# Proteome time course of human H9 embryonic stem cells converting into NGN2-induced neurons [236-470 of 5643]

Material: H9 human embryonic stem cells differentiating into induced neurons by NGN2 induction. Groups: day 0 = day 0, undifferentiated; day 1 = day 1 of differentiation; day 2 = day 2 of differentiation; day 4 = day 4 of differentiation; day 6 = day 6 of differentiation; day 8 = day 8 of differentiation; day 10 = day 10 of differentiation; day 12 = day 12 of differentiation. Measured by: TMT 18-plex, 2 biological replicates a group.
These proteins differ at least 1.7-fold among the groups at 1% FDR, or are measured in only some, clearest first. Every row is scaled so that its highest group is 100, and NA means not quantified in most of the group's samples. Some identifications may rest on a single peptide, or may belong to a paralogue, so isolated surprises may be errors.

| symbol | name | day 0 | day 1 | day 2 | day 4 | day 6 | day 8 | day 10 | day 12 |
| --- | --- | --- | --- | --- | --- | --- | --- | --- | --- |
| PPP1R17 | Protein phosphatase 1 regulatory subunit 17 | 6 | 8 | 8 | 10 | 30 | 63 | 90 | 100 |
| TC2N | Tandem C2 domains nuclear protein | 100 | 74 | 27 | 8 | 6 | 5 | 5 | 4 |
| MOCOS | Molybdenum cofactor sulfurase | 47 | 100 | 95 | 38 | 17 | 9 | 6 | 9 |
| CNTN1 | Contactin-1 | 8 | 9 | 15 | 74 | 67 | 66 | 88 | 100 |
| PLEKHG4B | Pleckstrin homology domain-containing family G member 4B | 81 | 100 | 54 | 21 | 12 | 11 | 7 | 4 |
| CLDN5 | Claudin-5 | 4 | 5 | 18 | 41 | 100 | 45 | 45 | 94 |
| FRAS1 | Extracellular matrix organizing protein FRAS1 | 100 | 34 | 16 | 8 | 6 | 5 | 5 | 6 |
| ALDH1A1 | Aldehyde dehydrogenase 1A1 | 7 | 7 | 4 | 7 | 10 | 100 | 82 | 74 |
| NEUROG2 | Neurogenin-2 | 3 | 78 | 100 | 42 | 30 | 55 | 48 | 71 |
| MYO7A | Unconventional myosin-VIIa | 7 | 16 | 58 | 100 | 63 | 44 | 41 | 42 |
| FGFR4 | Fibroblast growth factor receptor 4 | 100 | 42 | 32 | 6 | 5 | 4 | 3 | 3 |
| GDI1 | Rab GDP dissociation inhibitor alpha | 7 | 10 | 13 | 19 | 32 | 70 | 100 | 99 |
| P3H2 | Prolyl 3-hydroxylase 2 | 62 | 37 | 48 | 100 | 67 | 18 | 10 | 5 |
| MAT1A | S-adenosylmethionine synthase isoform type-1 | 100 | 98 | 42 | 14 | 5 | 4 | 3 | 2 |
| KIF1C | Kinesin-like protein KIF1C | 100 | 53 | 47 | 38 | 24 | 12 | 10 | 7 |
| SHD | SH2 domain-containing adapter protein D | 5 | 7 | 10 | 33 | 50 | 63 | 83 | 100 |
| PROCR | Endothelial protein C receptor | 100 | 81 | 45 | 25 | 12 | 9 | 9 | 6 |
| CNTN4 | Contactin-4 | 4 | 20 | 48 | 65 | 100 | 88 | 93 | 91 |
| KCNIP4 | Kv channel-interacting protein 4 | 4 | 5 | 9 | 19 | 34 | 42 | 70 | 100 |
| HMMR | Hyaluronan mediated motility receptor | 100 | 62 | 41 | 17 | 18 | 10 | 9 | 8 |
| PAX5 | Paired box protein Pax-5 | 3 | 5 | 4 | 15 | 55 | 66 | 87 | 100 |
| TMOD2 | Tropomodulin-2 | 7 | 12 | 17 | 24 | 41 | 65 | 84 | 100 |
| CPLX1 | Complexin-1 | 3 | 3 | 4 | 7 | 25 | 45 | 66 | 100 |
| SLC2A1 | Solute carrier family 2, facilitated glucose transporter member 1 | 100 | 67 | 47 | 8 | 7 | 7 | 8 | 6 |
| GREB1L | GREB1-like protein | 5 | 14 | 37 | 87 | 100 | 87 | 82 | 65 |
| FOXP2 | Forkhead box protein P2 | 7 | 17 | 41 | 79 | 100 | 98 | 95 | 78 |
| PKDCC | Extracellular tyrosine-protein kinase PKDCC | 5 | 15 | 17 | 46 | 62 | 80 | 85 | 100 |
| PCDH9 | Protocadherin-9 | 6 | 13 | 15 | 15 | 31 | 55 | 89 | 100 |
| VLDLR | Very low-density lipoprotein receptor | 100 | 57 | 16 | 18 | 14 | 10 | 7 | 6 |
| SORCS2 | VPS10 domain-containing receptor SorCS2 | 7 | 12 | 30 | 82 | 100 | 74 | 81 | 73 |
| HDAC7 | Histone deacetylase 7 | 100 | 49 | 39 | 25 | 19 | 13 | 10 | 8 |
| GFPT2 | Glutamine--fructose-6-phosphate aminotransferase [isomerizing] 2 | 100 | 58 | 39 | 18 | 12 | 13 | 9 | 8 |
| SIPA1L2 | Signal-induced proliferation-associated 1-like protein 2 | 8 | 22 | 35 | 47 | 54 | 73 | 89 | 100 |
| RAB19 | Ras-related protein Rab-19 | 100 | 70 | 29 | 7 | 3 | 4 | 4 | 4 |
| TENM4 | Teneurin-4 | 6 | 11 | 28 | 50 | 83 | 74 | 86 | 100 |
| PCDH18 | Protocadherin-18 | 67 | 100 | 31 | 28 | 17 | 10 | 9 | 6 |
| LOXL4 | Lysyl oxidase homolog 4 | 5 | 17 | 53 | 81 | 77 | 85 | 100 | 47 |
| PPP1R18 | Phostensin | 4 | 13 | 23 | 24 | 50 | 71 | 85 | 100 |
| CNTN3 | Contactin-3 | 5 | 14 | 23 | 82 | 99 | 100 | 88 | 84 |
| SHANK3 | SH3 and multiple ankyrin repeat domains protein 3 | 7 | 12 | 24 | 37 | 59 | 65 | 75 | 100 |
| CCDC88B | Coiled-coil domain-containing protein 88B | 8 | 25 | 30 | 38 | 56 | 75 | 90 | 100 |
| GSTM3 | Glutathione S-transferase Mu 3 | 6 | 9 | 18 | 23 | 39 | 63 | 91 | 100 |
| AKR1C1 | Aldo-keto reductase family 1 member C1 | 7 | 14 | 18 | 17 | 22 | 53 | 85 | 100 |
| DACH1 | Dachshund homolog 1 | 6 | 11 | 25 | 46 | 64 | 73 | 84 | 100 |
| ZEB1 | Zinc finger E-box-binding homeobox 1 | 7 | 13 | 40 | 73 | 94 | 83 | 89 | 100 |
| THBS3 | Thrombospondin-3 | 6 | 9 | 17 | 28 | 65 | 92 | 100 | 99 |
| CXCR4 | C-X-C chemokine receptor type 4 | NA | NA | 2 | 6 | 23 | 44 | 74 | 100 |
| SARM1 | NAD(+) hydrolase SARM1 | 10 | 8 | 10 | 20 | 39 | 65 | 84 | 100 |
| PPP1R9A | Neurabin-1 | 3 | 14 | 36 | 62 | 73 | 100 | 86 | 93 |
| SNAP25 | Synaptosomal-associated protein 25 | 9 | 6 | 6 | 12 | 29 | 45 | 76 | 100 |
| RGS10 | Regulator of G-protein signaling 10 | 4 | 5 | 8 | 9 | 19 | 61 | 100 | 77 |
| HOOK1 | Protein Hook homolog 1 | 100 | 88 | 66 | 38 | 19 | 14 | 11 | 9 |
| ERBB2 | Receptor tyrosine-protein kinase erbB-2 | 100 | 41 | 25 | 24 | 18 | 12 | 9 | 7 |
| ANLN | Anillin | 46 | 100 | 40 | 16 | 15 | 8 | 9 | 9 |
| PDLIM4 | PDZ and LIM domain protein 4 | 6 | 40 | 100 | 62 | 39 | 45 | 37 | 30 |
| CXADR | Coxsackievirus and adenovirus receptor | 100 | 78 | 39 | 14 | 11 | 10 | 9 | 9 |
| ADGRG1 | Adhesion G-protein coupled receptor G1 | 6 | 48 | 24 | 20 | 44 | 54 | 84 | 100 |
| ANXA3 | Annexin A3 | 100 | 86 | 53 | 27 | 14 | 10 | 6 | 6 |
| VIL1 | Villin-1 | 35 | 100 | 65 | 27 | 12 | 10 | 6 | 6 |
| COL18A1 | Collagen alpha-1(XVIII) chain | 100 | 39 | 26 | 37 | 35 | 9 | 5 | 4 |
| IGDCC4 | Immunoglobulin superfamily DCC subclass member 4 | 8 | 17 | 33 | 96 | 100 | 68 | 88 | 86 |
| TP53I11 | Tumor protein p53-inducible protein 11 | 8 | 40 | 59 | 74 | 83 | 73 | 87 | 100 |
| MID1IP1 | Mid1-interacting protein 1 | 100 | 44 | 14 | 5 | 3 | 5 | 4 | 5 |
| RIN2 | Ras and Rab interactor 2 | 4 | 11 | 24 | 43 | 54 | 75 | 100 | 73 |
| BRSK1 | Serine/threonine-protein kinase BRSK1 | 5 | 13 | 19 | 20 | 43 | 32 | 37 | 100 |
| RND3 | Rho-related GTP-binding protein RhoE | 100 | 8 | 2 | 7 | 9 | 7 | 9 | 11 |
| CDKN1B | Cyclin-dependent kinase inhibitor 1B | 4 | 7 | 13 | 33 | 59 | 88 | 89 | 100 |
| SLFN13 | Schlafen family member 13 | 100 | 87 | 61 | 32 | 19 | 11 | 10 | 7 |
| NECAB2 | N-terminal EF-hand calcium-binding protein 2 | 7 | 11 | 14 | 22 | 47 | 81 | 97 | 100 |
| CYP7B1 | Cytochrome P450 7B1 | 8 | 30 | 39 | 45 | 56 | 100 | 92 | 75 |
| SCRN3 | Secernin-3 | 9 | 15 | 33 | 59 | 72 | 89 | 95 | 100 |
| ATP6V1G2 | V-type proton ATPase subunit G 2 | 6 | 16 | 36 | 59 | 56 | 68 | 81 | 100 |
| LSR | Lipolysis-stimulated lipoprotein receptor | 93 | 100 | 64 | 40 | 24 | 17 | 11 | 4 |
| ATP8A1 | Phospholipid-transporting ATPase IA | 7 | 6 | 11 | 25 | 40 | 51 | 82 | 100 |
| NRXN2 | Neurexin-2 | 8 | 18 | 35 | 18 | 25 | 48 | 90 | 100 |
| FIGNL2 | Fidgetin-like protein 2 | 7 | 14 | 50 | 100 | 68 | 55 | 50 | 44 |
| ACSF2 | Medium-chain acyl-CoA ligase ACSF2, mitochondrial | 6 | 9 | 21 | 31 | 44 | 68 | 100 | 84 |
| PHC2 | Polyhomeotic-like protein 2 | 8 | 48 | 74 | 86 | 100 | 83 | 84 | 100 |
| IGFBPL1 | Insulin-like growth factor-binding protein-like 1 | 5 | 45 | 100 | 47 | 52 | 54 | 58 | 67 |
| FAM200B | Protein FAM200B | 8 | 18 | 19 | 34 | 49 | 67 | 78 | 100 |
| ATP1B2 | Sodium/potassium-transporting ATPase subunit beta-2 | 8 | 10 | 35 | 100 | 94 | 71 | 79 | 84 |
| CHGA | Chromogranin-A | 77 | 19 | 7 | 11 | 37 | 72 | 100 | 92 |
| CCDC141 | Coiled-coil domain-containing protein 141 | 100 | 51 | 18 | 6 | 3 | 10 | 3 | 2 |
| CADPS | Calcium-dependent secretion activator 1 | 9 | 10 | 22 | 24 | 41 | 68 | 83 | 100 |
| PHYHIP | Phytanoyl-CoA hydroxylase-interacting protein | 7 | 92 | 100 | 31 | 10 | 8 | 8 | 9 |
| NDRG1 | Protein NDRG1 | 6 | 24 | 37 | 77 | 72 | 71 | 87 | 100 |
| PCDH1 | Protocadherin-1 | 100 | 17 | 9 | 12 | 9 | 9 | 10 | 9 |
| CDH10 | Cadherin-10 | 7 | 19 | 64 | 100 | 64 | 73 | 79 | 61 |
| CARMIL1 | F-actin-uncapping protein LRRC16A | 100 | 88 | 73 | 44 | 26 | 17 | 12 | 9 |
| ACAP3 | Arf-GAP with coiled-coil, ANK repeat and PH domain-containing protein 3 | 7 | 14 | 19 | 24 | 31 | 48 | 62 | 100 |
| CCND1 | G1/S-specific cyclin-D1 | 100 | 13 | 5 | 9 | 11 | 19 | 43 | 98 |
| DPYSL4 | Dihydropyrimidinase-related protein 4 | 10 | 9 | 11 | 24 | 39 | 76 | 82 | 100 |
| LRRC24 | Leucine-rich repeat-containing protein 24 | 6 | 10 | 12 | 23 | 48 | 100 | 82 | 78 |
| NLRP2 | NACHT, LRR and PYD domains-containing protein 2 | 100 | 81 | 36 | 17 | 11 | 11 | 10 | 9 |
| STX1B | Syntaxin-1B | 8 | 11 | 12 | 16 | 24 | 43 | 69 | 100 |
| RFTN2 | Raftlin-2 | 8 | 9 | 23 | 58 | 81 | 74 | 78 | 100 |
| ABHD6 | Monoacylglycerol lipase ABHD6 | 8 | 10 | 16 | 14 | 26 | 49 | 74 | 100 |
| PREX1 | Phosphatidylinositol 3,4,5-trisphosphate-dependent Rac exchanger 1 protein | 8 | 10 | 15 | 17 | 36 | 41 | 69 | 100 |
| HRC | Sarcoplasmic reticulum histidine-rich calcium-binding protein | 6 | 5 | 34 | 83 | 63 | 65 | 71 | 100 |
| DISP2 | Protein dispatched homolog 2 | 6 | 11 | 22 | 28 | 37 | 57 | 79 | 100 |
| DCLK1 | Serine/threonine-protein kinase DCLK1 | 36 | 19 | 8 | 16 | 27 | 49 | 75 | 100 |
| PALM | Paralemmin-1 | 9 | 16 | 39 | 59 | 69 | 83 | 87 | 100 |
| COMT | Catechol O-methyltransferase | 100 | 71 | 51 | 35 | 19 | 10 | 7 | 6 |
| LLGL2 | LLGL scribble cell polarity complex component 2 | 100 | 68 | 51 | 27 | 16 | 9 | 7 | 9 |
| KCTD12 | BTB/POZ domain-containing protein KCTD12 | 9 | 20 | 95 | 100 | 79 | 62 | 61 | 55 |
| L1RE1 | LINE-1 retrotransposable element ORF1 protein | 100 | 72 | 39 | 17 | 10 | 10 | 9 | 8 |
| GJA1 | Gap junction alpha-1 protein | 100 | 20 | 11 | 13 | 12 | 6 | 6 | 4 |
| ROBO2 | Roundabout homolog 2 | 8 | 24 | 14 | 10 | 23 | 36 | 55 | 100 |
| TRPM4 | Transient receptor potential cation channel subfamily M member 4 | 11 | 10 | 15 | 100 | 91 | 87 | 82 | 68 |
| CORO2B | Coronin-2B | 8 | 34 | 54 | 52 | 59 | 74 | 84 | 100 |
| LRATD2 | Protein LRATD2 | 100 | 63 | 27 | 16 | 10 | 7 | 6 | 5 |
| WWTR1 | WW domain-containing transcription regulator protein 1 | 100 | 66 | 77 | 51 | 21 | 27 | 13 | 9 |
| INPP1 | Inositol polyphosphate 1-phosphatase | 8 | 65 | 72 | 67 | 52 | 72 | 98 | 100 |
| AKT3 | RAC-gamma serine/threonine-protein kinase | 10 | 14 | 19 | 35 | 61 | 71 | 86 | 100 |
| GSTA4 | Glutathione S-transferase A4 | 9 | 7 | 15 | 38 | 47 | 85 | 100 | 81 |
| FLNA | Filamin-A | 89 | 100 | 76 | 56 | 42 | 25 | 13 | 9 |
| SPTBN2 | Spectrin beta chain, non-erythrocytic 2 | 8 | 26 | 56 | 85 | 84 | 95 | 100 | 95 |
| DBN1 | Drebrin | 7 | 37 | 74 | 73 | 68 | 100 | 98 | 94 |
| ABCD2 | ATP-binding cassette sub-family D member 2 | 7 | 29 | 100 | 73 | 78 | 73 | 92 | 97 |
| PABPC5 | Polyadenylate-binding protein 5 | 8 | 85 | 100 | 75 | 56 | 68 | 49 | 31 |
| UPP1 | Uridine phosphorylase 1 | 100 | 59 | 33 | 22 | 14 | 13 | 10 | 8 |
| PDE1A | Dual specificity calcium/calmodulin-dependent 3',5'-cyclic nucleotide phosphodiesterase 1A | 9 | 14 | 27 | 68 | 100 | 91 | 100 | 86 |
| PRODH | Proline dehydrogenase 1, mitochondrial | 72 | 82 | 100 | 69 | 32 | 20 | 14 | 10 |
| ATP9A | Probable phospholipid-transporting ATPase IIA | 8 | 12 | 10 | 32 | 58 | 73 | 100 | 98 |
| SNTB1 | Beta-1-syntrophin | 100 | 72 | 43 | 21 | 10 | 6 | 5 | 6 |
| BMP1 | Bone morphogenetic protein 1 | 9 | 16 | 37 | 77 | 100 | 72 | 85 | 96 |
| LRFN1 | Leucine-rich repeat and fibronectin type III domain-containing protein 1 | 7 | 82 | 99 | 100 | 85 | 61 | 67 | 79 |
| PLXNA2 | Plexin-A2 | 9 | 51 | 60 | 53 | 74 | 71 | 85 | 100 |
| FIGN | Fidgetin | 10 | 19 | 30 | 52 | 52 | 62 | 78 | 100 |
| GATM | Glycine amidinotransferase, mitochondrial | 6 | 24 | 94 | 100 | 63 | 43 | 30 | 22 |
| B2M | Beta-2-microglobulin | 48 | 100 | 75 | 31 | 22 | 16 | 12 | 7 |
| BDNF | Neurotrophic factor BDNF precursor form | 5 | 54 | 37 | 63 | 47 | 70 | 100 | 96 |
| TPPP3 | Tubulin polymerization-promoting protein family member 3 | 4 | 9 | 30 | 82 | 95 | 100 | 75 | 68 |
| SLC1A4 | Neutral amino acid transporter A | 7 | 18 | 21 | 21 | 56 | 75 | 87 | 100 |
| RUNDC3A | RUN domain-containing protein 3A | 7 | 9 | 10 | 16 | 27 | 54 | 80 | 100 |
| CD99L2 | CD99 antigen-like protein 2 | 9 | 9 | 27 | 63 | 76 | 76 | 92 | 100 |
| POLR3G | DNA-directed RNA polymerase III subunit RPC7 | 100 | 38 | 26 | 13 | 11 | 4 | 5 | 4 |
| AMIGO1 | Amphoterin-induced protein 1 | 9 | 13 | 14 | 17 | 36 | 66 | 86 | 100 |
| RTN4RL1 | Reticulon-4 receptor-like 1 | 7 | 10 | 17 | 28 | 42 | 46 | 55 | 100 |
| ITGB5 | Integrin beta-5 | 100 | 21 | 19 | 11 | 7 | 4 | 3 | 2 |
| EHD2 | EH domain-containing protein 2 | 28 | 60 | 100 | 35 | 16 | 10 | 6 | 4 |
| PSMB8 | Proteasome subunit beta type-8 | 100 | 74 | 45 | 19 | 9 | 7 | 5 | 5 |
| PPP2R5B | Serine/threonine-protein phosphatase 2A 56 kDa regulatory subunit beta isoform | 8 | 18 | 37 | 34 | 35 | 57 | 74 | 100 |
| PPIC | Peptidyl-prolyl cis-trans isomerase C | 46 | 73 | 100 | 56 | 31 | 19 | 13 | 8 |
| SLC2A3 | Solute carrier family 2, facilitated glucose transporter member 3 | 100 | 80 | 70 | 14 | 9 | 12 | 11 | 10 |
| GLT8D2 | Glycosyltransferase 8 domain-containing protein 2 | 100 | 76 | 30 | 10 | 6 | 5 | 5 | 6 |
| DCHS1 | Protocadherin-16 | 8 | 12 | 24 | 47 | 59 | 71 | 96 | 100 |
| WFIKKN1 | WAP, Kazal, immunoglobulin, Kunitz and NTR domain-containing protein 1 | 10 | 5 | 10 | 26 | 39 | 52 | 74 | 100 |
| CELSR3 | Cadherin EGF LAG seven-pass G-type receptor 3 | 14 | 7 | 8 | 19 | 55 | 68 | 85 | 100 |
| LEFTY2 | Left-right determination factor 2 | 100 | 14 | 5 | 10 | 12 | 6 | 5 | 6 |
| SEL1L3 | Protein sel-1 homolog 3 | 100 | 71 | 50 | 17 | 8 | 8 | 6 | 6 |
| TUBB3 | Tubulin beta-3 chain | 11 | 11 | 12 | 19 | 38 | 75 | 98 | 100 |
| SLC22A15 | Solute carrier family 22 member 15 | 6 | 8 | 13 | 20 | 29 | 50 | 71 | 100 |
| ARSD | Arylsulfatase D | 7 | 17 | 26 | 36 | 55 | 79 | 93 | 100 |
| KLHDC8A | Kelch domain-containing protein 8A | 8 | 15 | 20 | 16 | 38 | 57 | 75 | 100 |
| CA14 | Carbonic anhydrase 14 | 100 | 46 | 30 | 29 | 30 | 17 | 12 | 9 |
| SETD7 | Histone-lysine N-methyltransferase SETD7 | 10 | 23 | 48 | 62 | 72 | 85 | 96 | 100 |
| KCNJ6 | G protein-activated inward rectifier potassium channel 2 | 4 | 10 | 13 | 37 | 51 | 67 | 74 | 100 |
| ATP2A1 | Sarcoplasmic/endoplasmic reticulum calcium ATPase 1 | 10 | 27 | 72 | 37 | 29 | 38 | 69 | 100 |
| KIF20B | Kinesin-like protein KIF20B | 100 | 64 | 40 | 20 | 16 | 12 | 12 | 10 |
| PRR5-ARHGAP8 | PRR5-ARHGAP8 readthrough, PRR5-ARHGAP8 readthrough | 100 | 62 | 26 | 9 | 4 | 4 | 4 | 5 |
| SYNJ1 | Synaptojanin-1 | 10 | 17 | 22 | 28 | 44 | 66 | 85 | 100 |
| ERBB3 | Receptor tyrosine-protein kinase erbB-3 | 100 | 40 | 24 | 9 | 3 | 4 | NA | 4 |
| GRM4 | Metabotropic glutamate receptor 4 | 12 | 6 | 16 | 62 | 83 | 53 | 78 | 100 |
| MYO5B | Unconventional myosin-Vb | 30 | 100 | 82 | 35 | 17 | 16 | 12 | 10 |
| PAWR | PRKC apoptosis WT1 regulator protein | 100 | 34 | 21 | 16 | 9 | 11 | 8 | 4 |
| S100A4 | Protein S100-A4 | 100 | 70 | 55 | 33 | 15 | 14 | 9 | 6 |
| CES2 | Cocaine esterase | 9 | 16 | 32 | 66 | 73 | 91 | 100 | 99 |
| PARP14 | Protein mono-ADP-ribosyltransferase PARP14 | 100 | 69 | 28 | 11 | 9 | 9 | 8 | 8 |
| CNRIP1 | CB1 cannabinoid receptor-interacting protein 1 | 8 | 9 | 18 | 50 | 88 | 72 | 71 | 100 |
| ZBTB18 | Zinc finger and BTB domain-containing protein 18 | 6 | 50 | 55 | 63 | 77 | 84 | 84 | 100 |
| TPPP | Tubulin polymerization-promoting protein | 8 | 14 | 37 | 60 | 60 | 74 | 89 | 100 |
| CRMP1 | Dihydropyrimidinase-related protein 1 | 13 | 11 | 17 | 27 | 42 | 65 | 89 | 100 |
| LAMA2 | Laminin subunit alpha-2 | 5 | 79 | 23 | 18 | 13 | 100 | 79 | 42 |
| AGPAT2 | 1-acyl-sn-glycerol-3-phosphate acyltransferase beta | 8 | 12 | 16 | 11 | 12 | 28 | 55 | 100 |
| PTPRZ1 | Receptor-type tyrosine-protein phosphatase zeta | 100 | 35 | 19 | 13 | 10 | 12 | 12 | 11 |
| DNM3 | Dynamin-3 | 9 | 12 | 26 | 44 | 57 | 69 | 84 | 100 |
| KCTD14 | BTB/POZ domain-containing protein KCTD14 | 100 | 60 | 28 | 10 | 4 | 3 | 2 | 2 |
| SFRP2 | Secreted frizzled-related protein 2 | 100 | 28 | 12 | 9 | 7 | 5 | 5 | 5 |
| FHOD1 | FH1/FH2 domain-containing protein 1 | 100 | 60 | 38 | 24 | 20 | 18 | 13 | 10 |
| PRRT1 | Proline-rich transmembrane protein 1 | 3 | 6 | 16 | 30 | 46 | 59 | 78 | 100 |
| SDSL | Serine dehydratase-like | 10 | 12 | 14 | 62 | 77 | 100 | 100 | 90 |
| SPRY4 | Protein sprouty homolog 4 | 84 | 45 | 17 | 7 | 17 | 45 | 87 | 100 |
| MAP2 | Microtubule-associated protein 2 | 11 | 18 | 20 | 24 | 44 | 74 | 93 | 100 |
| AHNAK | Neuroblast differentiation-associated protein AHNAK | 16 | 28 | 84 | 100 | 68 | 39 | 19 | 11 |
| STYXL2 | Serine/threonine/tyrosine-interacting-like protein 2 | 8 | 37 | 100 | 88 | 40 | 21 | 13 | 10 |
| HSPA4L | Heat shock 70 kDa protein 4L | 10 | 19 | 28 | 87 | 81 | 85 | 100 | 94 |
| ITM2C | Integral membrane protein 2C | 100 | 40 | 26 | 20 | 17 | 12 | 11 | 9 |
| FAM83D | Protein FAM83D | 100 | 74 | 46 | 17 | 14 | 9 | 9 | 7 |
| PACSIN3 | Protein kinase C and casein kinase substrate in neurons protein 3 | 100 | 60 | 64 | 42 | 19 | 13 | 9 | 6 |
| PLIN2 | Perilipin-2 | 49 | 60 | 75 | 100 | 36 | 11 | 10 | 9 |
| ID1 | DNA-binding protein inhibitor ID-1 | 56 | 100 | 49 | 57 | 49 | 20 | 11 | 7 |
| MAB21L1 | Putative nucleotidyltransferase MAB21L1 | 9 | 9 | 9 | 21 | 38 | 64 | 79 | 100 |
| CCL26 | C-C motif chemokine 26 | 88 | 100 | 23 | 8 | 6 | 3 | 2 | NA |
| PPFIA4 | Liprin-alpha-4 | 5 | 11 | 34 | 40 | 42 | 77 | 89 | 100 |
| RAB11FIP1 | Rab11 family-interacting protein 1 | 44 | 100 | 68 | 27 | 17 | 15 | 13 | 11 |
| STEAP3 | Metalloreductase STEAP3 | 100 | 19 | 8 | 13 | 10 | 9 | 16 | 15 |
| GNAZ | Guanine nucleotide-binding protein G(z) subunit alpha | 7 | 13 | 33 | 40 | 53 | 68 | 81 | 100 |
| SRL | Sarcalumenin | 7 | 21 | 54 | 32 | 34 | 71 | 100 | 92 |
| RFLNA | Refilin-A | 17 | 12 | 10 | 89 | 79 | 74 | 96 | 100 |
| LDB2 | LIM domain-binding protein 2 | 100 | 37 | 30 | 32 | 25 | 18 | 15 | 8 |
| GDAP1L1 | Ganglioside-induced differentiation-associated protein 1-like 1 | 14 | 12 | 10 | 15 | 39 | 100 | 96 | 92 |
| RAPGEF5 | Rap guanine nucleotide exchange factor 5 | 11 | 100 | 84 | 44 | 49 | 72 | 72 | 87 |
| VCAN | Versican core protein | 100 | 18 | 8 | 29 | 25 | 15 | 18 | 12 |
| DNAJC6 | Auxilin | 11 | 19 | 32 | 35 | 50 | 70 | 86 | 100 |
| SALL4 | Sal-like protein 4 | 100 | 57 | 28 | 25 | 21 | 15 | 12 | 11 |
| STBD1 | Starch-binding domain-containing protein 1 | 9 | 37 | 99 | 64 | 48 | 64 | 81 | 100 |
| DCC | Netrin receptor DCC | 8 | 8 | 8 | 20 | 56 | 55 | 76 | 100 |
| COA6 | Cytochrome c oxidase assembly factor 6 homolog | 44 | 5 | 3 | 6 | 5 | 57 | 100 | 8 |
| CAPG | Macrophage-capping protein | 100 | 98 | 77 | 53 | 29 | 18 | 12 | 10 |
| HSD11B2 | 11-beta-hydroxysteroid dehydrogenase type 2 | 100 | 47 | 22 | 15 | 17 | 10 | 9 | 7 |
| SDK2 | Protein sidekick-2 | 9 | 11 | 21 | 100 | 79 | 66 | 47 | 37 |
| CCNY | Cyclin-Y | 9 | 17 | 34 | 50 | 68 | 75 | 81 | 100 |
| SARG | Specifically androgen-regulated gene protein | 100 | 47 | 19 | 8 | 7 | 6 | 6 | 6 |
| GAL3ST3 | Galactose-3-O-sulfotransferase 3 | 100 | 42 | 34 | 12 | 12 | 10 | 10 | 6 |
| PNMA2 | Paraneoplastic antigen Ma2 | 9 | 91 | 100 | 28 | 23 | 24 | 25 | 29 |
| OTC | Ornithine transcarbamylase, mitochondrial | 8 | 8 | 6 | 22 | 21 | 99 | 100 | 89 |
| FZD1 | Frizzled-1 | 11 | 15 | 29 | 46 | 68 | 78 | 100 | 95 |
| NEUROD4 | Neurogenic differentiation factor 4 | 9 | 11 | 14 | 57 | 80 | 77 | 76 | 100 |
| TRPV4 | Transient receptor potential cation channel subfamily V member 4 | 8 | 55 | 100 | 51 | 26 | 10 | 6 | 6 |
| PLPPR3 | Phospholipid phosphatase-related protein type 3 | 24 | 9 | 5 | 6 | 19 | 43 | 74 | 100 |
| ZBTB41 | Zinc finger and BTB domain-containing protein 41 | 9 | 15 | 15 | 38 | 63 | 75 | 94 | 100 |
| ACTN3 | Alpha-actinin-3 | 9 | 42 | 100 | 84 | 90 | 87 | 65 | 37 |
| ZNF385A | Zinc finger protein 385A | 12 | 12 | 25 | 37 | 40 | 73 | 95 | 100 |
| ATP1A3 | Sodium/potassium-transporting ATPase subunit alpha-3 | 8 | 10 | 16 | 37 | 51 | 67 | 100 | 99 |
| CD248 | Endosialin | 8 | 51 | 100 | 32 | 13 | 12 | 14 | 12 |
| LYST | Lysosomal-trafficking regulator | 10 | 27 | 64 | 85 | 81 | 80 | 89 | 100 |
| HELLS | Lymphoid-specific helicase | 100 | 53 | 36 | 20 | 20 | 12 | 14 | 13 |
| IFI30 | Gamma-interferon-inducible lysosomal thiol reductase | 37 | 100 | 67 | 43 | 24 | 11 | 6 | 7 |
| PRAF2 | PRA1 family protein 2 | 9 | 12 | 21 | 37 | 57 | 77 | 99 | 100 |
| TRIM9 | E3 ubiquitin-protein ligase TRIM9 | 8 | 13 | 18 | 32 | 55 | 88 | 100 | 99 |
| ASS1 | Argininosuccinate synthase | 16 | 100 | 82 | 52 | 28 | 19 | 13 | 11 |
| IMPA2 | Inositol monophosphatase 2 | 100 | 62 | 44 | 24 | 17 | 14 | 12 | 10 |
| IQSEC1 | IQ motif and SEC7 domain-containing protein 1 | 13 | 12 | 15 | 13 | 27 | 45 | 75 | 100 |
| ACSM3 | Acyl-coenzyme A synthetase ACSM3, mitochondrial | 35 | 98 | 100 | 79 | 51 | 25 | 16 | 12 |